== Liver lipids across healthy, high-fat high-sugar-fed and spontaneously diabetic cynomolgus macaques ==

Liver was collected from aged male cynomolgus macaques that were healthy on chow, fed a high-fat high-sugar diet for about 15 months until they became prediabetic, or had developed type 2 diabetes spontaneously on chow. Lipids were extracted with MTBE/methanol/water and measured by targeted LC-MS/MS on a C30 column in positive ion mode.

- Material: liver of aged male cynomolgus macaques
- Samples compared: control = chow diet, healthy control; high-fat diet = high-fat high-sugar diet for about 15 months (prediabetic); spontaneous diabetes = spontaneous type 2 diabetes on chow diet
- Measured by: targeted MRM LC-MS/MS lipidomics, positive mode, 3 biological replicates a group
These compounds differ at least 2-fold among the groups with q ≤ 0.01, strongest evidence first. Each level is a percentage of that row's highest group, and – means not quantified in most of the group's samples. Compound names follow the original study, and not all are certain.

{"molecule": "SM 18:2;O2/20:1", "control": "<1", "high-fat diet": "<1", "spontaneous diabetes": 100}
{"molecule": "CE 14:0", "control": "<1", "high-fat diet": 100, "spontaneous diabetes": "<1"}
{"molecule": "TG 14:0_18:4_20:1", "control": 23, "high-fat diet": "<1", "spontaneous diabetes": 100}
{"molecule": "CAR 8:1", "control": "<1", "high-fat diet": 100, "spontaneous diabetes": "<1"}
{"molecule": "CAR 14:1", "control": "<1", "high-fat diet": 100, "spontaneous diabetes": "<1"}
{"molecule": "CAR 10:0", "control": 100, "high-fat diet": "<1", "spontaneous diabetes": 70}
{"molecule": "TG 16:0_18:2_22:0", "control": "<1", "high-fat diet": "<1", "spontaneous diabetes": 100}
{"molecule": "TG 18:1_20:1_20:1", "control": "<1", "high-fat diet": "<1", "spontaneous diabetes": 100}
{"molecule": "LPC 22:1/0:0", "control": "<1", "high-fat diet": 100, "spontaneous diabetes": "<1"}
{"molecule": "CAR 10:1", "control": "<1", "high-fat diet": 100, "spontaneous diabetes": 25}
{"molecule": "CE 16:1", "control": 4, "high-fat diet": 100, "spontaneous diabetes": 4}
{"molecule": "TG 14:0_18:3_20:0", "control": 2, "high-fat diet": 100, "spontaneous diabetes": 21}
{"molecule": "TG 18:2_18:3_20:4", "control": 26, "high-fat diet": 4, "spontaneous diabetes": 100}
{"molecule": "CE 16:0", "control": 5, "high-fat diet": 100, "spontaneous diabetes": 7}
{"molecule": "TG 14:0_16:0_18:0", "control": 12, "high-fat diet": 100, "spontaneous diabetes": 3}
{"molecule": "DG 18:1_18:1", "control": 6, "high-fat diet": 100, "spontaneous diabetes": 10}
{"molecule": "TG 14:0_18:2_20:5", "control": 3, "high-fat diet": 3, "spontaneous diabetes": 100}
{"molecule": "TG 14:0_18:1_20:1", "control": 5, "high-fat diet": 100, "spontaneous diabetes": 10}
{"molecule": "TG 14:0_16:0_16:0", "control": 19, "high-fat diet": 100, "spontaneous diabetes": 4}
{"molecule": "TG 16:0_16:1_20:1", "control": 5, "high-fat diet": 100, "spontaneous diabetes": 9}
{"molecule": "TG 18:2_18:3_20:5", "control": 5, "high-fat diet": 4, "spontaneous diabetes": 100}
{"molecule": "Cer m18:1/22:1", "control": 8, "high-fat diet": 100, "spontaneous diabetes": 17}
{"molecule": "TG 16:0_16:1_18:1", "control": 6, "high-fat diet": 100, "spontaneous diabetes": 7}
{"molecule": "TG 14:0_18:1_18:1", "control": 6, "high-fat diet": 100, "spontaneous diabetes": 9}
{"molecule": "TG 16:0_16:0_18:1", "control": 6, "high-fat diet": 100, "spontaneous diabetes": 6}
{"molecule": "TG 16:0_16:0_16:1", "control": 9, "high-fat diet": 100, "spontaneous diabetes": 6}
{"molecule": "TG 14:0_20:5_22:4", "control": 19, "high-fat diet": 6, "spontaneous diabetes": 100}
{"molecule": "DG 16:0_18:1", "control": 11, "high-fat diet": 100, "spontaneous diabetes": 11}
{"molecule": "TG 18:0_18:1_18:1", "control": 7, "high-fat diet": 100, "spontaneous diabetes": 15}
{"molecule": "TG 16:1_18:1_20:0", "control": 7, "high-fat diet": 100, "spontaneous diabetes": 16}
{"molecule": "TG 14:0_16:0_16:1", "control": 10, "high-fat diet": 100, "spontaneous diabetes": 5}
{"molecule": "CE 18:0", "control": 9, "high-fat diet": 100, "spontaneous diabetes": 7}
{"molecule": "TG 18:1/18:1/18:2", "control": 7, "high-fat diet": 100, "spontaneous diabetes": 60}
{"molecule": "TG 14:0_14:0_20:1", "control": 9, "high-fat diet": 100, "spontaneous diabetes": 7}
{"molecule": "TG 14:0_16:0_18:1", "control": 10, "high-fat diet": 100, "spontaneous diabetes": 8}
{"molecule": "Cer 18:1;O/20:0", "control": 9, "high-fat diet": 100, "spontaneous diabetes": 11}
{"molecule": "TG 14:0_18:1_20:0", "control": 14, "high-fat diet": 100, "spontaneous diabetes": 9}
{"molecule": "PE 22:1/20:1", "control": 100, "high-fat diet": 10, "spontaneous diabetes": 70}
{"molecule": "TG 14:0_16:1_18:1", "control": 7, "high-fat diet": 100, "spontaneous diabetes": 10}
{"molecule": "TG 16:0_16:0_18:0", "control": 39, "high-fat diet": 100, "spontaneous diabetes": 8}
{"molecule": "TG 14:0_18:0_18:0", "control": 42, "high-fat diet": 100, "spontaneous diabetes": 8}
{"molecule": "TG 14:0_14:0_18:1", "control": 14, "high-fat diet": 100, "spontaneous diabetes": 8}
{"molecule": "TG 16:0_16:1_20:0", "control": 17, "high-fat diet": 100, "spontaneous diabetes": 9}
{"molecule": "CE 18:1", "control": 15, "high-fat diet": 100, "spontaneous diabetes": 9}
{"molecule": "TG 16:0_16:1_20:2", "control": 8, "high-fat diet": 100, "spontaneous diabetes": 28}
{"molecule": "PC 14:0/20:5", "control": 20, "high-fat diet": 100, "spontaneous diabetes": 11}
{"molecule": "PC 18:2_20:0", "control": 100, "high-fat diet": 9, "spontaneous diabetes": 36}
{"molecule": "DG 16:1_18:1", "control": 11, "high-fat diet": 100, "spontaneous diabetes": 13}
{"molecule": "TG 14:0_18:1_20:2", "control": 10, "high-fat diet": 100, "spontaneous diabetes": 32}
{"molecule": "PC 20:2_22:6", "control": 32, "high-fat diet": 13, "spontaneous diabetes": 100}
{"molecule": "TG 18:2_18:3_22:5", "control": 14, "high-fat diet": 12, "spontaneous diabetes": 100}
{"molecule": "DG 16:0_16:1", "control": 25, "high-fat diet": 100, "spontaneous diabetes": 13}
{"molecule": "Cer 18:1;O/22:0", "control": 13, "high-fat diet": 100, "spontaneous diabetes": 16}
{"molecule": "TG 14:0_18:2_20:1", "control": 11, "high-fat diet": 100, "spontaneous diabetes": 35}
{"molecule": "Cer 18:1;O2/18:0", "control": 16, "high-fat diet": 100, "spontaneous diabetes": 13}
{"molecule": "DG 14:0_18:1", "control": 19, "high-fat diet": 100, "spontaneous diabetes": 13}
{"molecule": "TG 14:0_20:5_22:3", "control": 14, "high-fat diet": 13, "spontaneous diabetes": 100}
{"molecule": "TG 14:0_18:0_18:1", "control": 24, "high-fat diet": 100, "spontaneous diabetes": 12}
{"molecule": "TG 16:0_16:1_18:2", "control": 12, "high-fat diet": 100, "spontaneous diabetes": 21}
{"molecule": "TG 14:0_22:3_22:6", "control": 14, "high-fat diet": 27, "spontaneous diabetes": 100}
{"molecule": "TG 18:0_18:0_18:1", "control": 16, "high-fat diet": 100, "spontaneous diabetes": 13}
{"molecule": "DG 16:0_16:0", "control": 33, "high-fat diet": 100, "spontaneous diabetes": 21}
{"molecule": "TG 14:0_20:1_22:5", "control": 14, "high-fat diet": 100, "spontaneous diabetes": 69}
{"molecule": "DG 12:0_20:0", "control": 28, "high-fat diet": 100, "spontaneous diabetes": 20}
{"molecule": "DG 14:0_16:0", "control": 46, "high-fat diet": 100, "spontaneous diabetes": 18}
{"molecule": "TG 18:1_18:3_22:5", "control": 20, "high-fat diet": 28, "spontaneous diabetes": 100}
{"molecule": "TG 18:1_18:3_20:2", "control": 18, "high-fat diet": 33, "spontaneous diabetes": 100}
{"molecule": "DG 14:1_22:2", "control": 26, "high-fat diet": 100, "spontaneous diabetes": 86}
{"molecule": "PE 22:6/20:1", "control": 35, "high-fat diet": 29, "spontaneous diabetes": 100}
{"molecule": "PE 22:6/18:1", "control": 37, "high-fat diet": 32, "spontaneous diabetes": 100}
{"molecule": "SM 18:1;O2/24:0", "control": 100, "high-fat diet": 35, "spontaneous diabetes": 75}
{"molecule": "PC 16:1_22:2", "control": 100, "high-fat diet": 36, "spontaneous diabetes": 71}
{"molecule": "SM 18:0;O2/24:0", "control": 100, "high-fat diet": 33, "spontaneous diabetes": 73}

Many triacylglycerols, diacylglycerols and cholesteryl esters (CE 16:0, CE 16:1) are highest in the livers of high-fat high-sugar-fed animals, consistent with fat accumulation in the liver, as are the acylcarnitines CAR 8:1, CAR 10:1 and CAR 14:1. Triacylglycerols carrying 20:5 chains are instead highest in the diabetic livers. Several rows are detected mainly in a single group, so those species are close to the detection limit elsewhere.